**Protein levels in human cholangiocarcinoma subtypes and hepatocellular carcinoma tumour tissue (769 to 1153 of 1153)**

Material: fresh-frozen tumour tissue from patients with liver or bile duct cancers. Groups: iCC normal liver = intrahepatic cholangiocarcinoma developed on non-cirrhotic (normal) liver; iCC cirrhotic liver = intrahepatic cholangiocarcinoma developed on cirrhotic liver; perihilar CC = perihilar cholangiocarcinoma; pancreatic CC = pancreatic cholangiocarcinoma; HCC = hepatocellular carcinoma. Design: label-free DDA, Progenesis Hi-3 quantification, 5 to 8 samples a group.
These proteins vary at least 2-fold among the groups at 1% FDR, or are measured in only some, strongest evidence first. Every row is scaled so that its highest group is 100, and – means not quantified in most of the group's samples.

| gene name | accession | iCC normal liver | iCC cirrhotic liver | perihilar CC | pancreatic CC | HCC |
| --- | --- | --- | --- | --- | --- | --- |
| CAPG | P40121 | 37 | 44 | 100 | 57 | 18 |
| SMARCE1 | Q969G3 | 61 | 100 | 37 | 98 | 23 |
| PTGES | O14684 | 21 | 40 | 100 | 33 | 19 |
| ATP5PB | P24539 | 30 | 21 | 27 | 17 | 100 |
| SND1 | Q7KZF4 | 42 | 32 | 46 | 56 | 100 |
| VSNL1 | P62760 | 15 | 30 | 27 | 27 | 100 |
| ETFB | P38117 | 35 | 29 | 51 | 35 | 100 |
| GPC1 | P35052 | 50 | 79 | 100 | 78 | 27 |
| ABCC3 | O15438 | 39 | 27 | 38 | 51 | 100 |
| SHMT2 | P34897 | 51 | 24 | 22 | 46 | 100 |
| COQ6 | Q9Y2Z9 | 19 | 28 | 25 | 23 | 100 |
| GANAB | Q14697 | 33 | 24 | 31 | 34 | 100 |
| LYPLA1 | O75608 | 41 | 43 | 65 | 26 | 100 |
| FH | P07954 | 37 | 24 | 34 | 28 | 100 |
| INTS8 | Q75QN2 | 61 | 100 | 17 | 80 | 21 |
| IGKV3-20 | P01619 | 48 | 90 | 100 | 47 | 25 |
| RDH10 | Q8IZV5 | 20 | 17 | 19 | 38 | 100 |
| KNG1 | P01042 | 37 | 41 | 100 | 17 | 47 |
| ATP6AP1 | Q15904 | 71 | 80 | 100 | 77 | 28 |
| TOMM70 | O94826 | 38 | 32 | 45 | 43 | 100 |
| SMPDL3B | Q92485 | 24 | 47 | 60 | 100 | 24 |
| SELENOI | Q9C0D9 | 60 | 29 | 62 | 71 | 100 |
| LUC7L2 | Q9Y383 | 59 | 65 | 66 | 100 | 20 |
| USP39 | Q53GS9 | 70 | 90 | 66 | 100 | 30 |
| PCCB | P05166 | 52 | 36 | 30 | 17 | 100 |
| TIMM13 | Q9Y5L4 | 38 | 42 | 37 | 34 | 100 |
| ITGB5 | P18084 | 80 | 100 | 69 | 59 | 30 |
| ASPN | Q9BXN1 | 37 | 100 | 50 | 29 | 23 |
| PCDH1 | Q08174 | 46 | 19 | 100 | 81 | 39 |
| AHCYL1 | O43865 | 58 | 69 | 96 | 100 | 16 |
| TLR3 | O15455 | 65 | 89 | 100 | 65 | 16 |
| SRSF9 | Q13242 | 80 | 70 | 70 | 100 | 25 |
| ERC1 | Q8IUD2 | 79 | 100 | 62 | 43 | 19 |
| G3BP2 | Q9UN86 | 38 | 30 | 20 | 24 | 100 |
| NUCB1 | Q02818 | 43 | 26 | 39 | 33 | 100 |
| SERPINA5 | P05154 | 49 | 91 | 28 | 20 | 100 |
| NRP1 | O14786 | 71 | 100 | 39 | 38 | 30 |
| DHRS3 | O75911 | 39 | 35 | 26 | 41 | 100 |
| ERP44 | Q9BS26 | 39 | 25 | 40 | 30 | 100 |
| CD74 | P04233 | 48 | 74 | 100 | 49 | 20 |
| TLN2 | Q9Y4G6 | 54 | 100 | 30 | 43 | 29 |
| RPL38 | P63173 | 28 | 47 | 57 | 46 | 100 |
| MYLK | Q15746 | 85 | 100 | 49 | 31 | 20 |
| BAZ1B | Q9UIG0 | 100 | 76 | 56 | 80 | 17 |
| BRD4 | O60885 | 82 | 87 | 31 | 100 | 22 |
| TOP2B | Q02880 | 37 | 36 | 25 | 100 | 19 |
| SKIC3 | Q6PGP7 | 48 | 49 | 19 | 48 | 100 |
| SGCB | Q16585 | 54 | 100 | 49 | 44 | 18 |
| GGH | Q92820 | 52 | 25 | 20 | 35 | 100 |
| SPR | P35270 | 57 | 28 | 63 | 20 | 100 |
| ITGAV | P06756 | 75 | 79 | 100 | 44 | 27 |
| TUBB2B | Q9BVA1 | 39 | 30 | 17 | 40 | 100 |
| SLC44A1 | Q8WWI5 | 47 | 70 | 100 | 57 | 20 |
| RFTN1 | Q14699 | 43 | 86 | 100 | 42 | 26 |
| VCAN | P13611 | 52 | 100 | 50 | 40 | 20 |
| HDAC1 | Q13547 | 67 | 88 | 70 | 100 | 33 |
| UFL1 | O94874 | 44 | 24 | 22 | 49 | 100 |
| COL12A1 | Q99715 | 100 | 93 | 42 | 82 | 17 |
| PI4K2A | Q9BTU6 | 62 | 68 | 100 | 71 | 28 |
| PYGL | P06737 | 39 | 35 | 48 | 27 | 100 |
| GNL3 | Q9BVP2 | 63 | 100 | 20 | 89 | 29 |
| P3H3 | Q8IVL6 | 55 | 61 | 34 | 100 | 18 |
| EFHD1 | Q9BUP0 | 58 | 100 | 76 | 34 | 22 |
| GAL3ST1 | Q99999 | 100 | 43 | 18 | 26 | 31 |
| XXYLT1 | Q8NBI6 | 41 | 40 | 58 | 100 | 26 |
| IBA57 | Q5T440 | 42 | 32 | 37 | 20 | 100 |
| ABCB10 | Q9NRK6 | 36 | 33 | 41 | 50 | 100 |
| NPC1L1 | Q9UHC9 | 100 | 37 | 19 | 66 | 43 |
| APMAP | Q9HDC9 | 35 | 34 | 42 | 41 | 100 |
| FN3K | Q9H479 | 30 | 30 | 54 | 28 | 100 |
| EBP | Q15125 | 24 | 31 | 33 | 38 | 100 |
| CD276 | Q5ZPR3 | 85 | 100 | 53 | 44 | 19 |
| COL18A1 | P39060 | 94 | 93 | 78 | 31 | 100 |
| AARS1 | P49588 | 37 | 27 | 32 | 19 | 100 |
| TMEM120A | Q9BXJ8 | 44 | 41 | 35 | 34 | 100 |
| PRPF40A | O75400 | 19 | 43 | 40 | 93 | 100 |
| FBLN1 | P23142 | 70 | 77 | 100 | 85 | 21 |
| FMNL1 | O95466 | 54 | 100 | 81 | 26 | 19 |
| RHOT1 | Q8IXI2 | 46 | 39 | 34 | 30 | 100 |
| RTN2 | O75298 | 67 | 100 | 91 | 46 | 22 |
| ALDH7A1 | P49419 | 37 | 26 | 38 | 36 | 100 |
| NUP107 | P57740 | 77 | 73 | 32 | 100 | 22 |
| SLC3A2 | P08195 | 50 | 64 | 83 | 100 | 31 |
| DHTKD1 | Q96HY7 | 36 | 23 | 55 | 20 | 100 |
| INTS13 | Q9NVM9 | 42 | 100 | 34 | 92 | 20 |
| CCDC6 | Q16204 | 40 | 47 | 100 | 42 | 21 |
| ATP5F1D | P30049 | 34 | 31 | 32 | 26 | 100 |
| DNAJC16 | Q9Y2G8 | 37 | 43 | 32 | 60 | 100 |
| TPM1 | P09493 | 89 | 67 | 100 | 67 | 20 |
| GLO1 | Q04760 | 36 | 32 | 28 | 51 | 100 |
| TLN1 | Q9Y490 | 66 | 100 | 78 | 53 | 32 |
| RPL24 | P83731 | 32 | 44 | 46 | 45 | 100 |
| RIGI | O95786 | 62 | 100 | 46 | 60 | 21 |
| CLPTM1 | O96005 | 50 | 32 | 29 | 51 | 100 |
| IGKC | P01834 | 38 | 59 | 100 | 31 | 23 |
| RHOG | P84095 | 69 | 89 | 100 | 81 | 34 |
| OPA1 | O60313 | 41 | 33 | 51 | 55 | 100 |
| POF1B | Q8WVV4 | 100 | 21 | 19 | 63 | 96 |
| LGALS9 | O00182 | 51 | 100 | 29 | 43 | 27 |
| BPNT2 | Q9NX62 | 67 | 59 | 83 | 100 | 23 |
| AIFM1 | O95831 | 45 | 43 | 42 | 31 | 100 |
| MPZL1 | O95297 | 41 | 62 | 100 | 62 | 24 |
| ATP6V0D1 | P61421 | 82 | 78 | 80 | 100 | 30 |
| CPPED1 | Q9BRF8 | 38 | 39 | 38 | 20 | 100 |
| SF3A3 | Q12874 | 90 | 99 | 69 | 100 | 33 |
| YWHAZ | P63104 | 88 | 81 | 95 | 100 | 38 |
| RCC2 | Q9P258 | 45 | 72 | 65 | 100 | 23 |
| LAMA2 | P24043 | 54 | 100 | 32 | 20 | 34 |
| MCCC2 | Q9HCC0 | 40 | 22 | 25 | 26 | 100 |
| BTN3A1 | O00481 | 44 | 94 | 100 | 48 | 20 |
| LIG3 | P49916 | 66 | 100 | 21 | 96 | 62 |
| VAMP4 | O75379 | 42 | 100 | 97 | 91 | 29 |
| TXNRD1 | Q16881 | 30 | 37 | 42 | 55 | 100 |
| THRAP3 | Q9Y2W1 | 76 | 99 | 84 | 100 | 30 |
| UQCRB | P14927 | 53 | 35 | 43 | 34 | 100 |
| DAB2 | P98082 | 100 | 87 | 98 | 53 | 21 |
| CYB5B | O43169 | 32 | 38 | 100 | 35 | 79 |
| ALB | P02768 | 73 | 80 | 100 | 28 | 24 |
| EFR3A | Q14156 | 49 | 81 | 100 | 76 | 27 |
| SEPTIN2 | Q15019 | 82 | 100 | 87 | 62 | 33 |
| SGTA | O43765 | 32 | 23 | 23 | 22 | 100 |
| SNW1 | Q13573 | 100 | 71 | 45 | 58 | 29 |
| PRKAR2A | P13861 | 43 | 34 | 37 | 41 | 100 |
| GTF2I | P78347 | 100 | 77 | 24 | 76 | 52 |
| PAFAH1B1 | P43034 | 56 | 59 | 100 | 59 | 23 |
| PROM1 | O43490 | 89 | 100 | 76 | 51 | 21 |
| NDRG3 | Q9UGV2 | 66 | 71 | 100 | 100 | 30 |
| PABPC4 | Q13310 | 40 | 28 | 27 | 39 | 100 |
| FERMT2 | Q96AC1 | 40 | 77 | 100 | 32 | 35 |
| AK2 | P54819 | 33 | 27 | 37 | 35 | 100 |
| UGP2 | Q16851 | 35 | 27 | 26 | 32 | 100 |
| SRC | P12931 | 47 | 34 | 100 | 97 | 26 |
| HLA-DRA | P01903 | 61 | 100 | 94 | 67 | 23 |
| LGALS3 | P17931 | 47 | 44 | 87 | 100 | 28 |
| ATAD3B | Q5T9A4 | 36 | 38 | 50 | 50 | 100 |
| SPRYD4 | Q8WW59 | 47 | 28 | 27 | 28 | 100 |
| PRDX3 | P30048 | 60 | 29 | 56 | 45 | 100 |
| HMGB1 | P09429 | 71 | 82 | 100 | 96 | 22 |
| FAHD2A | Q96GK7 | 43 | 22 | 35 | 24 | 100 |
| DDX10 | Q13206 | 96 | 93 | 24 | 83 | 100 |
| HNRNPH3 | P31942 | 72 | 98 | 46 | 100 | 26 |
| P4HA1 | P13674 | 79 | 28 | 100 | 62 | 22 |
| ABCB7 | O75027 | 48 | 34 | 36 | 57 | 100 |
| DIAPH1 | O60610 | 37 | 37 | 46 | 65 | 100 |
| RPS24 | P62847 | 43 | 46 | 27 | 51 | 100 |
| NMT1 | P30419 | 35 | 35 | 47 | 45 | 100 |
| IDH2 | P48735 | 54 | 40 | 32 | 29 | 100 |
| MOV10 | Q9HCE1 | 39 | 23 | 28 | 28 | 100 |
| RCN3 | Q96D15 | 100 | 77 | 58 | 50 | 22 |
| CAP1 | Q01518 | 53 | 63 | 100 | 59 | 30 |
| LMAN2 | Q12907 | 55 | 38 | 47 | 42 | 100 |
| MET | P08581 | 46 | 24 | 57 | 68 | 100 |
| PGM1 | P36871 | 72 | 30 | 54 | 53 | 100 |
| KARS1 | Q15046 | 81 | 95 | 100 | 64 | 34 |
| HADHB | P55084 | 57 | 41 | 50 | 38 | 100 |
| HAGH | Q16775 | 45 | 31 | 45 | 29 | 100 |
| EVA1B | Q9NVM1 | 63 | 100 | 74 | 48 | 27 |
| MAN1A1 | P33908 | 27 | 34 | 50 | 66 | 100 |
| TFCP2 | Q12800 | 56 | 58 | 23 | 100 | 30 |
| SERPINH1 | P50454 | 81 | 100 | 64 | 90 | 34 |
| DBN1 | Q16643 | 100 | 85 | 90 | 83 | 28 |
| HNF4A | P41235 | 30 | 23 | 24 | 100 | 40 |
| CHPF | Q8IZ52 | 44 | 58 | 84 | 100 | 23 |
| AUH | Q13825 | 25 | 31 | 45 | 32 | 100 |
| B3GAT3 | O94766 | 29 | 30 | 27 | 36 | 100 |
| CORO1A | P31146 | 82 | 100 | 73 | 53 | 24 |
| PPP5C | P53041 | 99 | 87 | 89 | 100 | 28 |
| GLS | O94925 | 96 | 57 | 55 | 100 | 26 |
| MANF | P55145 | 33 | 40 | 78 | 69 | 100 |
| GOLM2 | Q6P4E1 | 57 | 58 | 100 | 60 | 29 |
| HK2 | P52789 | 56 | 32 | 100 | 51 | 37 |
| CD2BP2 | O95400 | 100 | 90 | 32 | 75 | 34 |
| SRPRA | P08240 | 44 | 37 | 37 | 38 | 100 |
| OSTF1 | Q92882 | 100 | 87 | 99 | 96 | 33 |
| ST14 | Q9Y5Y6 | 66 | 64 | 64 | 100 | 26 |
| PLG | P00747 | 100 | 34 | 83 | 39 | 60 |
| TMEM97 | Q5BJF2 | 33 | 30 | 26 | 81 | 100 |
| AKAP13 | Q12802 | 100 | 95 | 80 | 73 | 25 |
| NIT2 | Q9NQR4 | 40 | 25 | 29 | 27 | 100 |
| HSPD1 | P10809 | 46 | 30 | 59 | 51 | 100 |
| L2HGDH | Q9H9P8 | 32 | 31 | 38 | 67 | 100 |
| WDFY1 | Q8IWB7 | 63 | 77 | 65 | 100 | 27 |
| DNAJA3 | Q96EY1 | 41 | 31 | 35 | 35 | 100 |
| FUCA1 | P04066 | 36 | 26 | 100 | 55 | 55 |
| ABCF1 | Q8NE71 | 52 | 49 | 28 | 54 | 100 |
| PDIA3 | P30101 | 40 | 35 | 48 | 54 | 100 |
| DNAJC10 | Q8IXB1 | 76 | 56 | 100 | 89 | 35 |
| DNAJA4 | Q8WW22 | 100 | 31 | 29 | 94 | 87 |
| MYO1G | B0I1T2 | 43 | 100 | 53 | 30 | 25 |
| SEPTIN6 | Q14141 | 71 | 100 | 92 | 67 | 32 |
| STX6 | O43752 | 90 | 69 | 98 | 100 | 32 |
| DNAJA1 | P31689 | 40 | 38 | 32 | 47 | 100 |
| SLC25A1 | P53007 | 43 | 40 | 51 | 64 | 100 |
| ENPEP | Q07075 | 99 | 100 | 49 | 33 | 91 |
| ARPC5L | Q9BPX5 | 62 | 93 | 100 | 73 | 24 |
| TGFB1 | P01137 | 100 | 96 | 57 | 32 | 30 |
| UQCRC1 | P31930 | 40 | 35 | 53 | 30 | 100 |
| VKORC1 | Q9BQB6 | 100 | 49 | 88 | 62 | 32 |
| ACLY | P53396 | 53 | 30 | 36 | 44 | 100 |
| AK3 | Q9UIJ7 | 34 | 31 | 47 | 33 | 100 |
| VPS13C | Q709C8 | 46 | 100 | 95 | 81 | 33 |
| DHX29 | Q7Z478 | 38 | 38 | 25 | 33 | 100 |
| NUDCD2 | Q8WVJ2 | 30 | 25 | 44 | 29 | 100 |
| ITGB4 | P16144 | 39 | 29 | 100 | 70 | 39 |
| NLN | Q9BYT8 | 54 | 30 | 30 | 43 | 100 |
| PDLIM3 | Q53GG5 | 85 | 100 | 39 | 47 | 25 |
| MPRIP | Q6WCQ1 | 82 | 100 | 46 | 44 | 29 |
| STRN4 | Q9NRL3 | 66 | 86 | 47 | 100 | 29 |
| NUP155 | O75694 | 92 | 81 | 73 | 100 | 34 |
| ACE | P12821 | 47 | 27 | 100 | 66 | 26 |
| PTGS1 | P23219 | 65 | 100 | 84 | 55 | 26 |
| IKBIP | Q70UQ0 | 75 | 89 | 96 | 100 | 34 |
| NBAS | A2RRP1 | 47 | 34 | 26 | 41 | 100 |
| PPIC | P45877 | 73 | 57 | 85 | 100 | 26 |
| ACOX3 | O15254 | 57 | 47 | 57 | 29 | 100 |
| PTMA | P06454 | 65 | 71 | 94 | 100 | 29 |
| GIMAP1 | Q8WWP7 | 26 | 100 | 29 | 28 | 56 |
| EPB41L2 | O43491 | 28 | 100 | 35 | 40 | 26 |
| PTGIS | Q16647 | 53 | 100 | 100 | 37 | 26 |
| LMAN1 | P49257 | 57 | 38 | 37 | 59 | 100 |
| PSMC1 | P62191 | 47 | 48 | 66 | 40 | 100 |
| TRPM4 | Q8TD43 | 49 | 61 | 100 | 89 | 29 |
| ITGA5 | P08648 | 100 | 74 | 59 | 48 | 27 |
| FTSJ3 | Q8IY81 | 89 | 95 | 53 | 100 | 29 |
| PTGR1 | Q14914 | 37 | 34 | 36 | 27 | 100 |
| ALDH18A1 | P54886 | 65 | 28 | 79 | 100 | 52 |
| PNN | Q9H307 | 56 | 100 | 55 | 85 | 40 |
| ANXA11 | P50995 | 78 | 86 | 100 | 58 | 34 |
| DDX46 | Q7L014 | 77 | 100 | 62 | 66 | 28 |
| ELMO1 | Q92556 | 38 | 100 | 32 | 28 | 36 |
| RETREG3 | Q86VR2 | 44 | 38 | 46 | 50 | 100 |
| RRAS | P10301 | 60 | 100 | 95 | 55 | 30 |
| PRPF19 | Q9UMS4 | 73 | 88 | 71 | 100 | 40 |
| PSMC3 | P17980 | 38 | 44 | 49 | 38 | 100 |
| AHCY | P23526 | 42 | 35 | 51 | 49 | 100 |
| NHLRC3 | Q5JS37 | 44 | 30 | 33 | 57 | 100 |
| ITGB2 | P05107 | 89 | 87 | 100 | 37 | 28 |
| CMPK1 | P30085 | 67 | 36 | 100 | 40 | 79 |
| DBT | P11182 | 41 | 35 | 47 | 28 | 100 |
| CSTB | P04080 | 38 | 33 | 100 | 59 | 39 |
| IGHG1 | P01857 | 60 | 97 | 100 | 51 | 29 |
| OS9 | Q13438 | 39 | 40 | 46 | 53 | 100 |
| KCTD12 | Q96CX2 | 66 | 100 | 69 | 52 | 32 |
| SEC24A | O95486 | 35 | 30 | 32 | 46 | 100 |
| ADRM1 | Q16186 | 46 | 34 | 50 | 40 | 100 |
| GFPT1 | Q06210 | 62 | 35 | 100 | 94 | 51 |
| PPP1CA | P62136 | 94 | 100 | 70 | 81 | 36 |
| SURF1 | Q15526 | 29 | 44 | 45 | 29 | 100 |
| GET3 | O43681 | 61 | 73 | 100 | 36 | 33 |
| YME1L1 | Q96TA2 | 51 | 34 | 33 | 51 | 100 |
| KDM1A | O60341 | 42 | 54 | 29 | 100 | 33 |
| CNPY2 | Q9Y2B0 | 38 | 31 | 53 | 32 | 100 |
| C5 | P01031 | 100 | 86 | 64 | 30 | 55 |
| PIGK | Q92643 | 85 | 62 | 75 | 100 | 41 |
| SPPL2A | Q8TCT8 | 86 | 43 | 44 | 36 | 100 |
| NIPSNAP2 | O75323 | 100 | 58 | 98 | 76 | 28 |
| FUT8 | Q9BYC5 | 69 | 59 | 100 | 92 | 36 |
| ATP1B3 | P54709 | 62 | 79 | 100 | 87 | 35 |
| MYL9 | P24844 | 100 | 100 | 91 | 62 | 38 |
| PSME2 | Q9UL46 | 35 | 40 | 50 | 71 | 100 |
| ILK | Q13418 | 100 | 100 | 62 | 61 | 37 |
| VCP | P55072 | 36 | 39 | 48 | 35 | 100 |
| USP5 | P45974 | 89 | 35 | 41 | 54 | 100 |
| TPM3 | P06753 | 64 | 85 | 100 | 76 | 36 |
| COQ3 | Q9NZJ6 | 40 | 31 | 64 | 41 | 100 |
| MCU | Q8NE86 | 58 | 42 | 100 | 56 | 30 |
| H1-3 | P16402 | 61 | 100 | 94 | 57 | 35 |
| EXOC4 | Q96A65 | 65 | 97 | 100 | 64 | 31 |
| ARPC4 | P59998 | 87 | 100 | 95 | 84 | 46 |
| ERLIN1 | O75477 | 48 | 35 | 56 | 47 | 100 |
| REG1A | P05451 | 60 | 62 | 50 | 100 | 35 |
| TXN | P10599 | 36 | 32 | 67 | 35 | 100 |
| SYAP1 | Q96A49 | 41 | 31 | 64 | 44 | 100 |
| RPA1 | P27694 | 59 | 100 | 34 | 85 | 31 |
| GGT1 | P19440 | 100 | 78 | 45 | 34 | 40 |
| CYP2S1 | Q96SQ9 | 31 | 41 | 100 | 74 | 31 |
| DDOST | P39656 | 50 | 41 | 49 | 74 | 100 |
| HTATSF1 | O43719 | 68 | 100 | 71 | 47 | 31 |
| LMNB1 | P20700 | 87 | 100 | 87 | 83 | 39 |
| TOMM20 | Q15388 | 49 | 38 | 52 | 52 | 100 |
| PPA1 | Q15181 | 54 | 34 | 41 | 55 | 100 |
| RALB | P11234 | 58 | 59 | 100 | 47 | 40 |
| FARSA | Q9Y285 | 50 | 40 | 40 | 59 | 100 |
| TPP1 | O14773 | 38 | 43 | 38 | 36 | 100 |
| PRKCSH | P14314 | 47 | 42 | 65 | 54 | 100 |
| SSR1 | P43307 | 69 | 46 | 45 | 79 | 100 |
| RPS5 | P46782 | 38 | 44 | 57 | 51 | 100 |
| TMBIM1 | Q969X1 | 40 | 46 | 100 | 73 | 34 |
| YWHAQ | P27348 | 100 | 98 | 94 | 91 | 37 |
| PIH1D1 | Q9NWS0 | 34 | 46 | 49 | 64 | 100 |
| RPN1 | P04843 | 42 | 45 | 42 | 77 | 100 |
| RAB31 | Q13636 | 87 | 96 | 81 | 100 | 42 |
| NIBAN2 | Q96TA1 | 76 | 79 | 93 | 100 | 39 |
| GNG12 | Q9UBI6 | 65 | 83 | 87 | 100 | 33 |
| CLIC1 | O00299 | 66 | 61 | 97 | 100 | 34 |
| SERPINB9 | P50453 | 37 | 97 | 100 | 47 | 36 |
| SMU1 | Q2TAY7 | 79 | 100 | 73 | 91 | 46 |
| CALHM5 | Q8N5C1 | 39 | 92 | 100 | 70 | 36 |
| UBXN6 | Q9BZV1 | 72 | 81 | 100 | 67 | 36 |
| MATR3 | P43243 | 80 | 94 | 41 | 100 | 37 |
| AGPAT3 | Q9NRZ7 | 45 | 38 | 49 | 36 | 100 |
| SMC1A | Q14683 | 79 | 100 | 52 | 78 | 36 |
| SEPTIN7 | Q16181 | 79 | 100 | 85 | 51 | 35 |
| MESD | Q14696 | 59 | 34 | 86 | 81 | 100 |
| RPRD1A | Q96P16 | 75 | 92 | 57 | 100 | 34 |
| LPCAT1 | Q8NF37 | 100 | 91 | 40 | 84 | 41 |
| SAFB | Q15424 | 100 | 93 | 84 | 88 | 42 |
| FKBP11 | Q9NYL4 | 35 | 49 | 47 | 64 | 100 |
| LNPEP | Q9UIQ6 | 91 | 90 | 100 | 76 | 40 |
| NUDT5 | Q9UKK9 | 48 | 38 | 53 | 38 | 100 |
| DHX9 | Q08211 | 91 | 100 | 80 | 89 | 48 |
| NAXD | Q8IW45 | 64 | 39 | 80 | 40 | 100 |
| PHB1 | P35232 | 72 | 37 | 53 | 54 | 100 |
| EIF3C | Q99613 | 53 | 39 | 43 | 48 | 100 |
| LRPAP1 | P30533 | 48 | 43 | 54 | 45 | 100 |
| CYP20A1 | Q6UW02 | 45 | 37 | 36 | 48 | 100 |
| SON | P18583 | 100 | 84 | 42 | 91 | 41 |
| NAPRT | Q6XQN6 | 71 | 44 | 60 | 37 | 100 |
| GOSR2 | O14653 | 48 | 42 | 52 | 52 | 100 |
| PSMD12 | O00232 | 45 | 50 | 59 | 47 | 100 |
| PUF60 | Q9UHX1 | 98 | 97 | 95 | 100 | 42 |
| SLC44A2 | Q8IWA5 | 86 | 94 | 100 | 75 | 39 |
| ATAD3A | Q9NVI7 | 46 | 40 | 56 | 99 | 100 |
| MRE11 | P49959 | 100 | 98 | 39 | 49 | 51 |
| PECAM1 | P16284 | 53 | 100 | 45 | 44 | 39 |
| RPS17 | P08708 | 38 | 38 | 61 | 55 | 100 |
| IGSF8 | Q969P0 | 37 | 37 | 38 | 39 | 100 |
| PSMD5 | Q16401 | 59 | 42 | 54 | 39 | 100 |
| USP14 | P54578 | 47 | 37 | 47 | 37 | 100 |
| LONP1 | P36776 | 57 | 40 | 42 | 48 | 100 |
| SPTLC2 | O15270 | 55 | 55 | 99 | 100 | 43 |
| SH3GLB1 | Q9Y371 | 74 | 71 | 100 | 79 | 37 |
| ATP2B1 | P20020 | 44 | 68 | 100 | 87 | 44 |
| RALY | Q9UKM9 | 67 | 100 | 55 | 97 | 38 |
| TUBB4B | P68371 | 51 | 67 | 100 | 78 | 38 |
| EZR | P15311 | 38 | 44 | 100 | 81 | 38 |
| CSNK2A1 | P68400 | 68 | 49 | 38 | 56 | 100 |
| ERP29 | P30040 | 55 | 49 | 42 | 80 | 100 |
| SCAMP4 | Q969E2 | 82 | 81 | 100 | 78 | 43 |
| HINT2 | Q9BX68 | 42 | 43 | 58 | 51 | 100 |
| SCAMP2 | O15127 | 79 | 68 | 100 | 83 | 38 |
| UBE4A | Q14139 | 54 | 45 | 42 | 50 | 100 |
| CAPZA2 | P47755 | 58 | 100 | 95 | 78 | 47 |
| CHST14 | Q8NCH0 | 95 | 88 | 100 | 70 | 43 |
| NDUFS8 | O00217 | 52 | 43 | 43 | 46 | 100 |
| PSMC2 | P35998 | 53 | 49 | 44 | 52 | 100 |
| PLBD1 | Q6P4A8 | 97 | 63 | 81 | 100 | 40 |
| TGFB1I1 | O43294 | 75 | 100 | 71 | 61 | 39 |
| RSU1 | Q15404 | 91 | 100 | 60 | 47 | 45 |
| PML | P29590 | 89 | 100 | 84 | 56 | 40 |
| RRS1 | Q15050 | 100 | 82 | 52 | 85 | 46 |
| PDXK | O00764 | 56 | 42 | 100 | 67 | 95 |
| APOOL | Q6UXV4 | 50 | 45 | 68 | 51 | 100 |
| MICU1 | Q9BPX6 | 83 | 55 | 100 | 74 | 43 |
| PSMD13 | Q9UNM6 | 55 | 48 | 48 | 53 | 100 |
| ZMPSTE24 | O75844 | 84 | 44 | 100 | 52 | 100 |
| LMF2 | Q9BU23 | 58 | 74 | 43 | 62 | 100 |
| DEGS1 | O15121 | 94 | 82 | 100 | 66 | 42 |
| PARP1 | P09874 | 68 | 100 | 70 | 77 | 43 |
| VAPA | Q9P0L0 | 58 | 45 | 57 | 75 | 100 |
| ATP5MF | P56134 | 60 | 47 | 44 | 53 | 100 |
| SCARB2 | Q14108 | 73 | 54 | 100 | 56 | 46 |
| PICALM | Q13492 | 76 | 100 | 97 | 87 | 47 |
| MDH1 | P40925 | 46 | 49 | 47 | 43 | 100 |
| TMEM230 | Q96A57 | 58 | 50 | 43 | 54 | 100 |
| ATP5F1A | P25705 | 47 | 44 | 44 | 42 | 100 |
| RUVBL1 | Q9Y265 | 81 | 75 | 100 | 98 | 47 |
| RPS2 | P15880 | 49 | 50 | 50 | 61 | 100 |
| RPS3A | P61247 | 51 | 45 | 72 | 83 | 100 |
| SLC25A4 | P12235 | 56 | 45 | 69 | 46 | 100 |
| LAMP2 | P13473 | 100 | 64 | 62 | 46 | 76 |
| AHNAK | Q09666 | 63 | 76 | 100 | 82 | 46 |
| PLS1 | Q14651 | 80 | 100 | 81 | 74 | 45 |
| MARS1 | P56192 | 100 | 100 | 56 | 49 | 50 |
| ITGB1 | P05556 | 94 | 100 | 66 | 57 | 44 |
| MYO1B | O43795 | 100 | 69 | 45 | 47 | 93 |
| TUBB | P07437 | 100 | 96 | 50 | 65 | 45 |
| OSBP | P22059 | 55 | 52 | 71 | 49 | 100 |
| SNRPD3 | P62318 | 79 | 93 | 68 | 100 | 48 |
| KPNA4 | O00629 | 68 | 76 | 75 | 100 | 45 |
| NID1 | P14543 | 100 | 80 | 47 | 51 | 89 |
| LAMTOR5 | O43504 | 59 | 57 | 100 | 64 | 48 |
| SAMM50 | Q9Y512 | 55 | 50 | 68 | 53 | 100 |
| FAM162A | Q96A26 | 50 | 48 | 64 | 59 | 100 |
| SEC63 | Q9UGP8 | 78 | 51 | 48 | 68 | 100 |